## Lysine lactylation sites in human HepG2 cells lacking SIRT1 or SIRT3

Lysine lactylation is a protein modification that adds a lactyl group to lysine. It is derived from lactate, which cells produce in large amounts during glycolysis. The sirtuins SIRT1 (mainly nuclear) and SIRT3 (mainly mitochondrial) are NAD+-dependent enzymes known to remove acyl groups from lysines. Here, lactylated peptides were enriched with a pan anti-lactyl-lysine antibody from digests of control, SIRT1 knockout and SIRT3 knockout HepG2 liver cancer cells.

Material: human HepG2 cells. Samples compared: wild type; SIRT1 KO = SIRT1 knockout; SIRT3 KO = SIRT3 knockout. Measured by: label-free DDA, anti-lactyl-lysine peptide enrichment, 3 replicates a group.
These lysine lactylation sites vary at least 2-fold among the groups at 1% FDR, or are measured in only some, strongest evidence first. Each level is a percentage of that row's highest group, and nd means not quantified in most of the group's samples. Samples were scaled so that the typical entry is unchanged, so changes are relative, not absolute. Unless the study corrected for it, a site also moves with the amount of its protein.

| gene name | site | protein id | protein | wild type | SIRT1 KO | SIRT3 KO |
| --- | --- | --- | --- | --- | --- | --- |
| RBM10 | K881 | P98175 | RNA-binding protein 10 | 5 | 100 | 7 |
| MTA1 | K626 | Q13330 | Metastasis-associated protein MTA1 | nd | 100 | 4 |
| MKI67 | K1153 | P46013 | Proliferation marker protein Ki-67 | 6 | 100 | 6 |
| MORC2 | K683 | Q9Y6X9 | ATPase MORC2 | nd | 100 | 6 |
| CDC73 | K243 | Q6P1J9 | Parafibromin | nd | 100 | 7 |
| PAF1 | K133 | Q8N7H5 | RNA polymerase II-associated factor 1 homolog | nd | 100 | 4 |
| MKI67 | K1883 | P46013 | Proliferation marker protein Ki-67 | nd | 100 | 6 |
| HTATSF1 | K239 | O43719 | 17S U2 SnRNP complex component HTATSF1 | 10 | 100 | 12 |
| WIZ | K1372 | O95785 | Protein Wiz | nd | 100 | 7 |
| ZC3H11A | K442 | O75152 | Zinc finger CCCH domain-containing protein 11A | 13 | 100 | 11 |
| TCEA1 | K242 | P23193 | Transcription elongation factor A protein 1 | 12 | 100 | 13 |
| NELFE | K130 | P18615 | Negative elongation factor E | 13 | 100 | 16 |
| PPHLN1 | K109 | Q8NEY8 | Periphilin-1 | 10 | 100 | 12 |
| MKI67 | K1517 | P46013 | Proliferation marker protein Ki-67 | nd | 100 | 4 |
| CGGBP1 | K16 | Q9UFW8 | CGG triplet repeat-binding protein 1 | 13 | 100 | 17 |
| VWA5A | K630 | O00534 | von Willebrand factor A domain-containing protein 5A | nd | 100 | 10 |
| MKI67 | K1761 | P46013 | Proliferation marker protein Ki-67 | 12 | 100 | 15 |
| TMPO | K281 | P42166 | Lamina-associated polypeptide 2, isoform alpha | nd | 100 | 14 |
| MRE11 | K609 | P49959 | Double-strand break repair protein MRE11 | nd | 100 | 11 |
| GTF3C5 | K354 | Q9Y5Q8 | General transcription factor 3C polypeptide 5 | nd | 100 | 11 |
| PHF3 | K858 | Q92576 | PHD finger protein 3 | nd | 100 | 8 |
| RBM10 | K670 | P98175 | RNA-binding protein 10 | 13 | 100 | 23 |
| NELFA | K276 | Q9H3P2 | Negative elongation factor A | nd | 100 | 11 |
| SCAF11 | K1152 | Q99590 | Protein SCAF11 | nd | 100 | 13 |
| PCNP | K152 | Q8WW12 | PEST proteolytic signal-containing nuclear protein | 15 | 100 | 20 |
| KNOP1 | K407 | Q1ED39 | Lysine-rich nucleolar protein 1 | nd | 100 | 12 |
| TKT | K283 | P29401 | Transketolase | 12 | 100 | 20 |
| RTF1 | K555 | Q92541 | RNA polymerase-associated protein RTF1 homolog | 13 | 100 | 15 |
| SMARCA4 | K437 | P51532 | SWI/SNF-related matrix-associated actin-dependent regulator of chromatin subfamily A member 4 | 13 | 100 | 16 |
| PRCC | K454 | Q92733 | Proline-rich protein PRCC | nd | 100 | 10 |
| STMN1 | K29 | P16949 | Stathmin | nd | 100 | 15 |
| TRIR | K128 | Q9BQ61 | Telomerase RNA component interacting RNase | 15 | 100 | 20 |
| MKI67 | K2245 | P46013 | Proliferation marker protein Ki-67 | nd | 100 | 15 |
| PPP1R10 | K224 | Q96QC0 | Serine/threonine-protein phosphatase 1 regulatory subunit 10 | nd | 100 | 15 |
| GTF3C4 | K123 | Q9UKN8 | General transcription factor 3C polypeptide 4 | nd | 100 | 14 |
| WBP11 | K572 | Q9Y2W2 | WW domain-binding protein 11 | 17 | 100 | 18 |
| GTF2I | K343 | P78347 | General transcription factor II-I | nd | 100 | 17 |
| IFI16 | K128 | Q16666 | Gamma-interferon-inducible protein 16 | 100 | 23 | 44 |
| SF3B1 | K6 | O75533 | Splicing factor 3B subunit 1 | 20 | 100 | 35 |
| NCBP2 | K7 | P52298 | Nuclear cap-binding protein subunit 2 | nd | 100 | 15 |
| PCNP | K96 | Q8WW12 | PEST proteolytic signal-containing nuclear protein | nd | 100 | 20 |
| MORC2 | K652 | Q9Y6X9 | ATPase MORC2 | 22 | 100 | 29 |
| BCLAF1 | K845 | Q9NYF8 | Bcl-2-associated transcription factor 1 | 18 | 100 | 17 |
| WAPL | K27 | Q7Z5K2 | Wings apart-like protein homolog | 19 | 100 | 30 |
| DNAJC17 | K161 | Q9NVM6 | DnaJ homolog subfamily C member 17 | nd | 100 | 18 |
| THRAP3 | K879 | Q9Y2W1 | Thyroid hormone receptor-associated protein 3 | 26 | 100 | 28 |
| SLBP | K98 | Q14493 | Histone RNA hairpin-binding protein | nd | 100 | 18 |
| TMPO | K358 | P42166 | Lamina-associated polypeptide 2, isoform alpha | nd | 100 | 21 |
| HCFC1 | K665 | P51610 | Host cell factor 1 | nd | 100 | 17 |
| NCOR1 | K1404 | O75376 | Nuclear receptor corepressor 1 | 23 | 100 | 41 |
| C9orf78 | K185 | Q9NZ63 | Splicing factor C9orf78 | 26 | 100 | 40 |
| DHX38 | K1203 | Q92620 | Pre-mRNA-splicing factor ATP-dependent RNA helicase PRP16 | 28 | 100 | 39 |
| RNF169 | K408 | Q8NCN4 | E3 ubiquitin-protein ligase RNF169 | nd | 100 | 22 |
| RBM39 | K103 | Q14498 | RNA-binding protein 39 | 23 | 100 | nd |
| HNRNPUL1 | K172 | Q9BUJ2 | Heterogeneous nuclear ribonucleoprotein U-like protein 1 | 25 | 100 | 32 |
| NELFE | K82 | P18615 | Negative elongation factor E | 29 | 100 | 34 |
| NSUN2 | K28 | Q08J23 | RNA cytosine C(5)-methyltransferase NSUN2 | nd | 100 | 26 |
| NONO | K243 | Q15233 | Non-POU domain-containing octamer-binding protein | 100 | 25 | nd |
| PRCC | K443 | Q92733 | Proline-rich protein PRCC | 25 | 100 | 19 |
| SPEN | K2680 | Q96T58 | Msx2-interacting protein | nd | 100 | 20 |
| MKI67 | K1217 | P46013 | Proliferation marker protein Ki-67 | 23 | 100 | nd |
| TOPBP1 | K789 | Q92547 | DNA topoisomerase 2-binding protein 1 | 31 | 100 | 41 |
| MKI67 | K1825 | P46013 | Proliferation marker protein Ki-67 | 25 | 100 | 27 |
| TMPO | K269 | P42166 | Lamina-associated polypeptide 2, isoform alpha | 28 | 100 | 39 |
| NAP1L4 | K140 | Q99733 | Nucleosome assembly protein 1-like 4 | 33 | 100 | 52 |
| SRRM2 | K51 | Q9UQ35 | Serine/arginine repetitive matrix protein 2 | 27 | 100 | 34 |
| DDX5 | K523 | P17844 | Probable ATP-dependent RNA helicase DDX5 | nd | 100 | 28 |
| ZMAT2 | K15 | Q96NC0 | Zinc finger matrin-type protein 2 | 23 | 100 | 27 |
| KMT2D | K4470 | O14686 | Histone-lysine N-methyltransferase 2D | nd | 100 | 25 |
| ELAC2 | K811 | Q9BQ52 | Zinc phosphodiesterase ELAC protein 2 | nd | 100 | 25 |
| C9orf78 | K272 | Q9NZ63 | Splicing factor C9orf78 | nd | 100 | 22 |
| RTF2 | K266 | Q9BY42 | Replication termination factor 2 | nd | 100 | 28 |
| TXNRD1 | K138 | Q16881 | Thioredoxin reductase 1, cytoplasmic | nd | 100 | 25 |
| ZNF609 | K1291 | O15014 | Zinc finger protein 609 | nd | 100 | 28 |
| ANLN | K143 | Q9NQW6 | Anillin | 35 | 100 | 48 |
| SPEN | K1327 | Q96T58 | Msx2-interacting protein | nd | 100 | 27 |
| TRMT1 | K570 | Q9NXH9 | tRNA (guanine(26)-N(2))-dimethyltransferase | nd | 100 | 23 |
| BAZ2A | K1194 | Q9UIF9 | Bromodomain adjacent to zinc finger domain protein 2A | 87 | 27 | 100 |
| BAG2 | K200 | O95816 | BAG family molecular chaperone regulator 2 | 36 | 100 | 43 |
| MAP2K6 | K17 | P52564 | Dual specificity mitogen-activated protein kinase kinase 6 | nd | 100 | 24 |
| LIG1 | K226 | P18858 | DNA ligase 1 | 28 | 100 | 39 |
| POLD3 | K248 | Q15054 | DNA polymerase delta subunit 3 | nd | 100 | 25 |
| PHF3 | K850 | Q92576 | PHD finger protein 3 | 36 | 100 | 26 |
| TOPBP1 | K1506 | Q92547 | DNA topoisomerase 2-binding protein 1 | nd | 100 | 30 |
| TRMT1 | K588 | Q9NXH9 | tRNA (guanine(26)-N(2))-dimethyltransferase | 43 | 100 | 30 |
| INO80 | K1451 | Q9ULG1 | Chromatin-remodeling ATPase INO80 | nd | 100 | 30 |
| FAM50A | K32 | Q14320 | Protein FAM50A | nd | 100 | 27 |
| NIFK | K38 | Q9BYG3 | MKI67 FHA domain-interacting nucleolar phosphoprotein | 33 | 100 | 39 |
| ESS2 | K34 | Q96DF8 | Splicing factor ESS-2 homolog | 31 | 100 | 40 |
| ZBTB21 | K146 | Q9ULJ3 | Zinc finger and BTB domain-containing protein 21 | 34 | 100 | 50 |
| TRIM29 | K509 | Q14134 | Tripartite motif-containing protein 29 | 33 | 100 | nd |
| SCAF11 | K1354 | Q99590 | Protein SCAF11 | 35 | 100 | 44 |
| TRIM29 | K495 | Q14134 | Tripartite motif-containing protein 29 | 34 | 100 | 43 |
| MKI67 | K1208 | P46013 | Proliferation marker protein Ki-67 | 31 | 100 | 31 |
| RP9 | K129 | Q8TA86 | Retinitis pigmentosa 9 protein | nd | 100 | 25 |
| WAPL | K303 | Q7Z5K2 | Wings apart-like protein homolog | 44 | 100 | 35 |
| LMO7 | K794 | Q8WWI1 | LIM domain only protein 7 | 36 | 100 | 44 |
| EXOSC10 | K835 | Q01780 | Exosome complex component 10 | nd | 100 | 32 |
| ELOA | K425 | Q14241 | Elongin-A | 40 | 100 | 46 |
| SYF2 | K118 | O95926 | Pre-mRNA-splicing factor SYF2 | nd | 100 | 30 |
| MORC2 | K580 | Q9Y6X9 | ATPase MORC2 | 38 | 100 | 41 |
| SORBS2 | K258 | O94875 | Sorbin and SH3 domain-containing protein 2 | 100 | 69 | 30 |
| GATAD2B | K52 | Q8WXI9 | Transcriptional repressor p66-beta | 36 | 100 | 43 |
| WDHD1 | K971 | O75717 | WD repeat and HMG-box DNA-binding protein 1 | nd | 100 | 36 |
| CHAF1B | K477 | Q13112 | Chromatin assembly factor 1 subunit B | nd | 100 | 32 |
| ATXN1 | K346 | P54253 | Ataxin-1 | 100 | 35 | 93 |
| SCML2 | K605 | Q9UQR0 | Sex comb on midleg-like protein 2 | nd | 100 | 31 |
| PCNP | K82 | Q8WW12 | PEST proteolytic signal-containing nuclear protein | 32 | 100 | nd |
| IFI16 | K451 | Q16666 | Gamma-interferon-inducible protein 16 | 100 | 31 | 65 |
| GATAD2B | K73 | Q8WXI9 | Transcriptional repressor p66-beta | nd | 100 | 31 |
| CALD1 | K739 | Q05682 | Caldesmon | 37 | 100 | 46 |
| CHD7 | K2406 | Q9P2D1 | Chromodomain-helicase-DNA-binding protein 7 | nd | 100 | 31 |
| PSMC2 | K116 | P35998 | 26S proteasome regulatory subunit 7 | 35 | 100 | 32 |
| GATAD2A | K585 | Q86YP4 | Transcriptional repressor p66-alpha | nd | 100 | 31 |
| PHF3 | K513 | Q92576 | PHD finger protein 3 | nd | 100 | 31 |
| CBX8 | K230 | Q9HC52 | Chromobox protein homolog 8 | 50 | 100 | 39 |
| KANSL1 | K52 | Q7Z3B3 | KAT8 regulatory NSL complex subunit 1 | nd | 100 | 33 |
| PPP1R10 | K310 | Q96QC0 | Serine/threonine-protein phosphatase 1 regulatory subunit 10 | nd | 100 | 37 |
| PHF23 | K134 | Q9BUL5 | PHD finger protein 23 | 40 | 100 | 46 |
| CBX8 | K82 | Q9HC52 | Chromobox protein homolog 8 | 41 | 100 | 41 |
| ZNF644 | K645 | Q9H582 | Zinc finger protein 644 | nd | 100 | 35 |
| BEND3 | K73 | Q5T5X7 | BEN domain-containing protein 3 | 35 | 100 | 54 |
| NOSIP | K21 | Q9Y314 | Nitric oxide synthase-interacting protein | 39 | 100 | 52 |
| RBM26 | K524 | Q5T8P6 | RNA-binding protein 26 | 34 | 100 | 38 |
| PPP1R10 | K225 | Q96QC0 | Serine/threonine-protein phosphatase 1 regulatory subunit 10 | 42 | 100 | 45 |
| CHAMP1 | K457 | Q96JM3 | Chromosome alignment-maintaining phosphoprotein 1 | 38 | 100 | 36 |
| SMARCD1 | K101 | Q96GM5 | SWI/SNF-related matrix-associated actin-dependent regulator of chromatin subfamily D member 1 | 39 | 100 | 38 |
| TXNRD1 | K150 | Q16881 | Thioredoxin reductase 1, cytoplasmic | 35 | 100 | 45 |
| DDX42 | K25 | Q86XP3 | ATP-dependent RNA helicase DDX42 | 38 | 100 | 36 |
| CUSTOS | K114 | Q96C57 | Protein CUSTOS | nd | 100 | 36 |
| SCAF11 | K1090 | Q99590 | Protein SCAF11 | 39 | 100 | 48 |
| DNAJC17 | K97 | Q9NVM6 | DnaJ homolog subfamily C member 17 | 41 | 100 | 45 |
| TPD52 | K138 | P55327 | Tumor protein D52 | 47 | 100 | 39 |
| CDYL | K185 | Q9Y232 | Chromodomain Y-like protein | nd | 42 | 100 |
| SCML2 | K343 | Q9UQR0 | Sex comb on midleg-like protein 2 | nd | 100 | 39 |
| CDK7 | K342 | P50613 | Cyclin-dependent kinase 7 | 43 | 100 | 48 |
| YAP1 | K342 | P46937 | Transcriptional coactivator YAP1 | 42 | 100 | 65 |
| SART1 | K183 | O43290 | U4/U6.U5 tri-snRNP-associated protein 1 | 44 | 100 | 42 |
| NOSIP | K172 | Q9Y314 | Nitric oxide synthase-interacting protein | nd | 100 | 38 |
| CALD1 | K758 | Q05682 | Caldesmon | nd | 100 | 39 |
| NELFE | K70 | P18615 | Negative elongation factor E | nd | 100 | 40 |
| RSRC2 | K367 | Q7L4I2 | Arginine/serine-rich coiled-coil protein 2 | nd | 100 | 44 |
| DHX38 | K1210 | Q92620 | Pre-mRNA-splicing factor ATP-dependent RNA helicase PRP16 | nd | 100 | 38 |
| EIF4B | K343 | P23588 | Eukaryotic translation initiation factor 4B | 40 | 100 | 52 |
| LENG8 | K489 | Q96PV6 | Leukocyte receptor cluster member 8 | nd | 40 | 100 |
| CCT3 | K21 | P49368 | T-complex protein 1 subunit gamma | nd | 100 | 45 |
| PCNP | K81 | Q8WW12 | PEST proteolytic signal-containing nuclear protein | 44 | 100 | 42 |
| DHX9 | K16 | Q08211 | ATP-dependent RNA helicase A | nd | 100 | 43 |
| SRRM1 | K897 | Q8IYB3 | Serine/arginine repetitive matrix protein 1 | 47 | 100 | 46 |
| KPNA3 | K47 | O00505 | Importin subunit alpha-4 | 100 | 47 | 78 |
| NUP50 | K62 | Q9UKX7 | Nuclear pore complex protein Nup50 | nd | 100 | 41 |
| NOL11 | K386 | Q9H8H0 | Nucleolar protein 11 | 45 | 100 | 44 |
| EP400 | K2970 | Q96L91 | E1A-binding protein p400 | 44 | 100 | 53 |
| CALD1 | K690 | Q05682 | Caldesmon | 43 | 100 | 48 |
| CFDP1 | K54 | Q9UEE9 | Craniofacial development protein 1 | 100 | 49 | 80 |
| WDR74 | K359 | Q6RFH5 | WD repeat-containing protein 74 | 47 | 100 | 45 |
| SF3B6 | K7 | Q9Y3B4 | Splicing factor 3B subunit 6 | 93 | 49 | 100 |
| CHAF1A | K327 | Q13111 | Chromatin assembly factor 1 subunit A | nd | 100 | 49 |
| DDX23 | K196 | Q9BUQ8 | Probable ATP-dependent RNA helicase DDX23 | nd | 100 | 46 |
| SLC27A2 | K572 | O14975 | Long-chain fatty acid transport protein 2 | 44 | 100 | 80 |
| PCLAF | K24 | Q15004 | PCNA-associated factor | 47 | 96 | 100 |
| TCF20 | K1538 | Q9UGU0 | Transcription factor 20 | 100 | 48 | 96 |
| PHC2 | K675 | Q8IXK0 | Polyhomeotic-like protein 2 | 58 | 100 | 50 |
| EFHD2 | K188 | Q96C19 | EF-hand domain-containing protein D2 | 47 | 100 | 59 |
| BAZ1A | K1383 | Q9NRL2 | Bromodomain adjacent to zinc finger domain protein 1A | 49 | 100 | 48 |
| CDYL | K191 | Q9Y232 | Chromodomain Y-like protein | 94 | 46 | 100 |
| NKRF | K234 | O15226 | NF-kappa-B-repressing factor | 47 | 100 | 47 |
| CEBPZ | K142 | Q03701 | CCAAT/enhancer-binding protein zeta | 100 | 49 | 81 |
| SEPTIN9 | K69 | Q9UHD8 | Septin-9 | 47 | 100 | 52 |
| MKI67 | K263 | P46013 | Proliferation marker protein Ki-67 | 47 | 100 | 58 |
| RCOR1 | K285 | Q9UKL0 | REST corepressor 1 | 96 | 48 | 100 |
| API5 | K454 | Q9BZZ5 | Apoptosis inhibitor 5 | nd | 100 | 50 |
| BCL9L | K686 | Q86UU0 | B-cell CLL/lymphoma 9-like protein | nd | 100 | 50 |

The sites that rise with SIRT1 loss lie mostly on nuclear proteins that control transcription and RNA processing. These include several subunits of the PAF1 elongation complex (PAF1, CDC73, RTF1), the negative elongation factor subunits NELFA and NELFE, and multiple sites on Ki-67. This fits SIRT1's nuclear location, whereas fewer sites passed the test as raised in the SIRT3 knockout. Each knockout is a single stable line, and the lactyl mass is shared by carboxyethyl-lysine, so a minority of assignments may reflect that isobaric modification.